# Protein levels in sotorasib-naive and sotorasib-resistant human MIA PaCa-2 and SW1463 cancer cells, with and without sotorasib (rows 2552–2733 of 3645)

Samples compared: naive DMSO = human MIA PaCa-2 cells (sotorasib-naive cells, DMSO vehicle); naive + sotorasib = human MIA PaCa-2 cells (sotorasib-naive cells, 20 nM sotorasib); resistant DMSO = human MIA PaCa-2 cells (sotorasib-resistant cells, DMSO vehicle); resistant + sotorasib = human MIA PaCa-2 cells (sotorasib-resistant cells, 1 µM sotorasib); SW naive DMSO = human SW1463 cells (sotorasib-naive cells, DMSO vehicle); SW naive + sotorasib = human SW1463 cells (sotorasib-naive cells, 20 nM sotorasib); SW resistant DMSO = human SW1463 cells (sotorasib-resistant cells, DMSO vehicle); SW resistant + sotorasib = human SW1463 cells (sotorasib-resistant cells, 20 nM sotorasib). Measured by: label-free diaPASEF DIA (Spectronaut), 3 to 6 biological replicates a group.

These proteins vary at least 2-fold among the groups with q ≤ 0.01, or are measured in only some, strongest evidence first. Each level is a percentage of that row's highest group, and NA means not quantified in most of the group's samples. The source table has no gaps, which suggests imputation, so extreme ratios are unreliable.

gene name,protein,naive DMSO,naive + sotorasib,resistant DMSO,resistant + sotorasib,SW naive DMSO,SW naive + sotorasib,SW resistant DMSO,SW resistant + sotorasib
TUFT1,Tuftelin,22,38,24,100,50,37,50,42
OAS1,2'-5'-oligoadenylate synthase 1,36,27,39,35,77,38,68,100
TGFBI,Transforming growth factor-beta-induced protein ig-h3,41,41,42,47,81,70,100,80
TSPYL1,Testis-specific Y-encoded-like protein 1,100,56,86,61,40,40,40,39
CDHR1,Cadherin-related family member 1,30,38,33,38,33,100,38,52
PLCD3,"1-phosphatidylinositol 4,5-bisphosphate phosphodiesterase delta-3",41,69,49,100,45,37,53,63
EPN2,Epsin-2,75,89,89,100,40,41,63,54
GALNT2,Polypeptide N-acetylgalactosaminyltransferase 2,50,62,58,100,54,39,43,48
HLA-F,"HLA class I histocompatibility antigen, alpha chain F",36,28,36,35,52,52,87,100
HARS2,"Histidine--tRNA ligase, mitochondrial",56,45,54,57,87,76,84,100
B3GNT8,"UDP-GlcNAc:betaGal beta-1,3-N-acetylglucosaminyltransferase 8",32,32,35,37,82,100,57,78
VAV2,Guanine nucleotide exchange factor VAV2,39,46,40,41,97,77,91,100
DAXX,Death domain-associated protein 6,94,62,100,63,45,45,46,41
WASHC5,WASH complex subunit 5,45,56,44,62,96,89,86,100
MID1,RING-type E3 ubiquitin transferase,51,50,48,53,96,100,88,97
DTX3L,E3 ubiquitin-protein ligase DTX3L,34,76,34,71,76,61,79,100
OTUD5,OTU domain-containing protein 5,100,49,93,45,39,46,40,36
EPHB1,Ephrin type-B receptor 1,47,41,49,53,99,100,76,83
PA2G4,Proliferation-associated protein 2G4,71,60,63,38,100,98,77,88
DAAM1,Disheveled-associated activator of morphogenesis 1,39,36,36,40,74,53,63,100
IRAK1,Interleukin-1 receptor-associated kinase 1,80,100,88,81,62,43,43,49
SLC35E1,Solute carrier family 35 member E1,65,80,68,100,37,29,46,38
MAP7D2,MAP7 domain-containing protein 2,37,32,40,34,69,69,100,70
XPO4,Exportin-4,54,48,49,44,91,90,94,100
DDX55,ATP-dependent RNA helicase DDX55,75,53,100,39,37,24,36,34
UNK,RING finger protein unkempt homolog,50,52,50,49,100,99,89,94
ANKRD49,Ankyrin repeat domain-containing protein 49,27,47,26,43,90,100,75,89
RFC5,Replication factor C subunit 5,100,60,89,57,55,44,47,54
RASA4,Ras GTPase-activating protein 4,30,24,27,30,56,52,52,100
MNAT1,CDK-activating kinase assembly factor MAT1,100,74,98,75,53,47,53,43
STAU2,Double-stranded RNA-binding protein Staufen homolog 2,37,69,39,58,100,93,95,95
ARRDC1,Arrestin domain-containing protein 1,36,55,52,64,78,72,97,100
CAPRIN2,Caprin-2,97,32,100,35,32,45,35,33
SH2D4A,SH2 domain-containing protein 4A,56,37,55,39,89,71,100,81
USP10,Ubiquitin carboxyl-terminal hydrolase 10,100,77,92,64,56,60,53,47
ANK1,Ankyrin-1,60,100,47,49,33,32,31,28
SYNJ1,Synaptojanin-1,70,96,64,100,41,38,39,37
CCNA2,Cyclin-A2,80,25,100,24,45,35,30,26
SYBU,Syntabulin,41,43,42,40,100,84,85,91
TFDP1,Transcription factor Dp-1,54,42,72,39,79,68,100,73
TRMU,Mitochondrial tRNA-specific 2-thiouridylase 1,100,63,93,69,43,34,29,37
COBL,Protein cordon-bleu,54,44,55,45,93,73,93,100
LMBR1,Limb region 1 protein homolog,87,65,61,100,36,29,31,33
TRAPPC9,Trafficking protein particle complex subunit 9,42,54,43,48,86,74,96,100
UTP4,U3 small nucleolar RNA-associated protein 4 homolog,100,53,98,52,41,36,39,39
MT-CO2,Cytochrome c oxidase subunit 2,42,56,49,61,91,100,88,88
SPRY2,Protein sprouty homolog 2,75,49,100,32,23,23,27,27
ZNF106,Zinc finger protein 106,77,39,100,43,39,41,43,39
RLIM,E3 ubiquitin-protein ligase RLIM,84,55,100,51,38,41,43,38
KYAT3,Kynurenine--oxoglutarate transaminase 3,48,71,48,79,96,100,79,91
MBD3,Methyl-CpG-binding domain protein 3,98,77,100,71,51,52,48,44
PRUNE1,Exopolyphosphatase PRUNE1,29,43,29,37,100,74,70,69
RRN3,RNA polymerase I-specific transcription initiation factor RRN3,100,70,97,81,54,31,58,48
MARVELD2,MARVEL domain-containing protein 2,29,33,31,38,70,51,69,100
C1orf198,Uncharacterized protein C1orf198,31,32,43,43,46,53,100,46
RPL37A,Large ribosomal subunit protein eL43,100,91,97,74,38,41,31,40
PLP2,Proteolipid protein 2,78,56,100,46,27,29,30,26
WDR4,tRNA (guanine-N(7)-)-methyltransferase non-catalytic subunit WDR4,47,43,42,36,81,91,100,78
EEF1AKMT4,EEF1A lysine methyltransferase 4,100,74,98,38,73,36,70,62
OTUB1,Ubiquitin thioesterase OTUB1,37,56,29,48,100,90,77,85
ATG7,Ubiquitin-like modifier-activating enzyme ATG7,35,49,35,51,90,77,93,100
ATP11C,Phospholipid-transporting ATPase IG,62,78,74,100,38,39,38,38
SERPINE1,Plasminogen activator inhibitor 1,78,30,100,46,28,25,23,25
SEPTIN7,Septin-7,83,100,84,93,48,46,43,46
NSUN5,28S rRNA (cytosine-C(5))-methyltransferase,100,47,97,36,58,61,59,55
HPDL,4-hydroxyphenylpyruvate dioxygenase-like protein,49,31,51,29,69,100,85,83
S100A10,Protein S100-A10,83,56,100,64,25,37,45,47
CDCA7L,Cell division cycle-associated 7-like protein,81,50,100,45,37,35,34,35
BAIAP2,BAR/IMD domain-containing adapter protein 2,55,41,58,47,76,65,100,73
AFTPH,Aftiphilin,43,41,42,38,71,100,76,66
WASF1,Actin-binding protein WASF1,48,100,60,85,38,29,28,36
CREG1,Protein CREG1,25,50,34,55,49,100,63,80
PDLIM1,PDZ and LIM domain protein 1,26,32,26,35,65,100,73,63
NEO1,Neogenin,43,34,43,38,53,100,57,62
CYRIB,CYFIP-related Rac1 interactor B,38,53,35,57,89,89,92,100
MTRF1,"Peptide chain release factor 1, mitochondrial",39,47,46,43,86,100,90,88
ARF4,ADP-ribosylation factor 4,40,42,36,40,88,47,95,100
BCL7C,B-cell CLL/lymphoma 7 protein family member C,93,71,100,58,87,22,77,56
MOSPD2,Motile sperm domain-containing protein 2,50,56,55,100,33,31,34,32
RAP1GAP,Rap1 GTPase-activating protein 1,58,40,54,49,100,83,90,94
HEATR3,HEAT repeat-containing protein 3,88,95,93,100,50,45,44,45
RPL30,Large ribosomal subunit protein eL30,100,83,95,72,47,45,45,49
RRP36,Ribosomal RNA processing protein 36 homolog,76,50,100,48,39,39,39,35
PDE12,"2',5'-phosphodiesterase 12",62,47,59,53,97,80,97,100
SPTY2D1,Protein SPT2 homolog,93,52,100,42,33,32,46,32
ATF6B,Cyclic AMP-dependent transcription factor ATF-6 beta,43,60,70,100,40,27,36,43
MKLN1,Muskelin,100,66,94,59,44,37,52,48
MTCL2,Microtubule cross-linking factor 2,89,91,100,59,35,41,36,37
EVI5L,EVI5-like protein,53,100,49,79,40,38,29,46
MACROD1,ADP-ribose glycohydrolase MACROD1,46,58,33,43,58,100,92,97
BTN2A1,Butyrophilin subfamily 2 member A1,83,52,87,100,47,34,36,46
RUVBL1,RuvB-like 1,100,78,98,68,51,53,44,50
OSBPL9,Oxysterol-binding protein-related protein 9,65,92,60,100,41,37,42,46
SYTL2,Synaptotagmin like 2,41,34,40,35,66,54,100,65
WDHD1,WD repeat and HMG-box DNA-binding protein 1,100,57,84,44,72,53,67,59
SEPSECS,O-phosphoseryl-tRNA(Sec) selenium transferase,27,46,29,27,100,38,72,86
ANXA9,Annexin A9,32,28,37,29,37,30,54,100
PRMT3,Protein arginine N-methyltransferase 3,65,63,55,42,100,67,92,88
HNRNPM,Heterogeneous nuclear ribonucleoprotein M,100,66,80,69,41,46,41,42
LYAR,Cell growth-regulating nucleolar protein,100,56,88,32,69,38,56,55
FASTKD2,"FAST kinase domain-containing protein 2, mitochondrial",100,61,89,51,44,26,41,36
NEBL,Nebulette,36,46,34,54,88,100,94,98
POTEF,POTE ankyrin domain family member F,86,100,71,74,33,24,25,35
FUT8,"Alpha-(1,6)-fucosyltransferase",38,47,51,63,98,72,74,100
PKN3,Serine/threonine-protein kinase N3,90,48,100,52,28,39,38,27
XPO5,Exportin-5,100,94,91,75,62,43,59,51
SLC25A21,Mitochondrial 2-oxodicarboxylate carrier,59,81,54,100,26,38,36,30
MEAF6,Chromatin modification-related protein MEAF6,60,44,100,44,37,31,41,28
TXLNG,Gamma-taxilin,61,46,63,41,69,48,100,65
DUS4L-BCAP29,DUS4L-BCAP29 readthrough,87,84,80,100,42,41,43,46
ATP1B3,Sodium/potassium-transporting ATPase subunit beta-3,62,37,52,38,80,97,93,100
HNRNPA3,Heterogeneous nuclear ribonucleoprotein A3,100,72,99,75,53,41,42,50
TDRD3,Tudor domain-containing protein 3,50,48,53,46,100,57,90,87
STAT2,Signal transducer and activator of transcription 2,33,77,29,100,45,54,43,51
TIMM50,Mitochondrial import inner membrane translocase subunit TIM50,96,67,100,82,47,37,33,43
FKBP9,Peptidyl-prolyl cis-trans isomerase FKBP9,33,55,38,100,38,69,53,41
GSPT2,Eukaryotic peptide chain release factor GTP-binding subunit ERF3B,57,88,53,100,31,42,35,32
MTCL1,Microtubule cross-linking factor 1,74,100,88,98,36,36,42,39
ICAM5,Intercellular adhesion molecule 5,24,60,29,100,27,61,38,27
NUBP2,Cytosolic Fe-S cluster assembly factor NUBP2,44,43,32,41,100,78,91,91
CHMP6,Charged multivesicular body protein 6,69,77,65,100,43,45,37,36
SNU13,NHP2-like protein 1,100,50,91,55,27,48,44,45
MMGT1,ER membrane protein complex subunit 5,81,77,100,52,46,33,34,45
TFB2M,"Dimethyladenosine transferase 2, mitochondrial",93,66,100,57,35,31,38,41
PDLIM5,PDZ and LIM domain protein 5,61,60,100,56,34,39,43,33
HSD17B10,3-hydroxyacyl-CoA dehydrogenase type-2,35,35,39,50,60,100,61,62
SPRYD7,SPRY domain-containing protein 7,46,35,41,49,82,67,100,83
ABCC5,ATP-binding cassette sub-family C member 5,100,85,87,95,57,56,46,50
TRAM1,Translocating chain-associated membrane protein 1,39,50,40,61,79,100,75,95
LRRC8A,Volume-regulated anion channel subunit LRRC8A,80,80,87,100,48,36,58,65
WDR43,WD repeat-containing protein 43,100,57,99,51,46,38,46,44
B3GNT2,"N-acetyllactosaminide beta-1,3-N-acetylglucosaminyltransferase 2",37,35,50,51,100,56,86,91
TMCO4,Transmembrane and coiled-coil domain-containing protein 4,38,46,31,30,90,47,100,95
BLOC1S1,Biogenesis of lysosome-related organelles complex 1 subunit 1,40,48,46,58,100,58,93,96
AUP1,Lipid droplet-regulating VLDL assembly factor AUP1,78,62,100,65,28,31,49,41
IFT20,Intraflagellar transport protein 20 homolog,29,59,55,100,47,79,81,47
LRR1,Leucine-rich repeat protein 1,86,44,86,38,100,74,79,85
SRXN1,Sulfiredoxin-1,42,33,52,38,90,63,100,62
TXNDC9,Thioredoxin domain-containing protein 9,100,77,96,85,37,41,47,41
AMPD3,AMP deaminase 3,47,43,47,44,75,69,98,100
PRRC2A,Protein PRRC2A,76,64,100,64,42,65,51,34
C1D,Nuclear nucleic acid-binding protein C1D,49,28,100,28,34,23,24,26
POLE4,DNA polymerase epsilon subunit 4,100,85,99,77,41,70,69,34
KMT2A,Histone-lysine N-methyltransferase 2A,94,61,100,58,49,45,41,43
PAK1IP1,p21-activated protein kinase-interacting protein 1,100,53,98,42,48,34,48,48
ZNF622,Cytoplasmic 60S subunit biogenesis factor ZNF622,50,46,47,32,97,76,75,100
ERBB3,Receptor tyrosine-protein kinase erbB-3,43,45,41,51,55,100,72,75
AP5S1,AP-5 complex subunit sigma-1,39,66,41,100,40,34,31,45
APH1A,Gamma-secretase subunit APH-1A,78,93,89,100,42,28,32,49
CEP43,Centrosomal protein 43,85,77,100,68,37,48,41,34
B9D1,B9 domain-containing protein 1,24,58,43,100,24,58,32,48
REEP4,Receptor expression-enhancing protein 4,100,49,98,27,33,30,26,32
UQCRB,Cytochrome b-c1 complex subunit 7,24,45,53,70,60,40,100,67
GRK6,G protein-coupled receptor kinase 6,100,44,92,45,34,35,34,35
DHX37,Probable ATP-dependent RNA helicase DHX37,93,53,100,47,44,38,39,42
USP34,Ubiquitin carboxyl-terminal hydrolase 34,86,100,82,100,50,60,54,52
KIF4A,Chromosome-associated kinesin KIF4A,77,49,100,41,43,39,41,40
TIMELESS,Protein timeless homolog,89,47,100,43,46,32,46,38
FAM3B,Protein FAM3B,30,37,31,42,74,100,47,52
ACAD9,"Complex I assembly factor ACAD9, mitochondrial",67,74,75,100,42,46,40,45
ECI1,"Enoyl-CoA delta isomerase 1, mitochondrial",42,45,50,50,99,100,85,91
ZDHHC3,Palmitoyltransferase ZDHHC3,45,39,36,45,94,78,100,95
SGK3,Serine/threonine-protein kinase Sgk3,43,46,41,67,95,100,99,93
RPS15A,Small ribosomal subunit protein uS8,100,87,99,62,39,44,43,49
PDZD8,PDZ domain-containing protein 8,47,38,51,52,100,85,83,96
INPP4B,Inositol polyphosphate 4-phosphatase type II,41,55,42,52,73,60,91,100
ALDH3A2,Aldehyde dehydrogenase family 3 member A2,52,52,45,54,97,100,92,87
CNOT2,CCR4-NOT transcription complex subunit 2,50,53,44,45,100,83,89,89
GINS1,DNA replication complex GINS protein PSF1,100,74,82,54,47,31,30,35
ITPA,Inosine triphosphate pyrophosphatase,44,63,25,55,100,76,96,97
OVCA2,Esterase OVCA2,86,91,85,100,51,24,54,57
APAF1,Apoptotic protease-activating factor 1,51,63,50,55,92,90,83,100
LDB1,LIM domain-binding protein 1,47,91,41,100,52,48,43,51
ARL6IP4,ADP-ribosylation factor-like protein 6-interacting protein 4,73,64,49,41,99,82,100,99
ERH,Enhancer of rudimentary homolog,62,43,100,57,27,30,34,30
FAM171A1,Protein FAM171A1,50,63,59,100,32,38,32,34
BCAM,Basal cell adhesion molecule,43,100,33,76,33,45,29,40
B3GAT3,Galactosylgalactosylxylosylprotein 3-beta-glucuronosyltransferase 3,44,75,65,100,35,26,39,48
PPIP5K1,Inositol hexakisphosphate and diphosphoinositol-pentakisphosphate kinase 1,54,40,57,42,100,55,76,98
LSM6,U6 snRNA-associated Sm-like protein LSm6,25,27,32,26,33,100,32,35
MCRIP2,MAPK regulated corepressor interacting protein 2,68,41,55,36,97,69,100,81
MAT2B,Methionine adenosyltransferase 2 subunit beta,35,50,31,37,100,87,89,89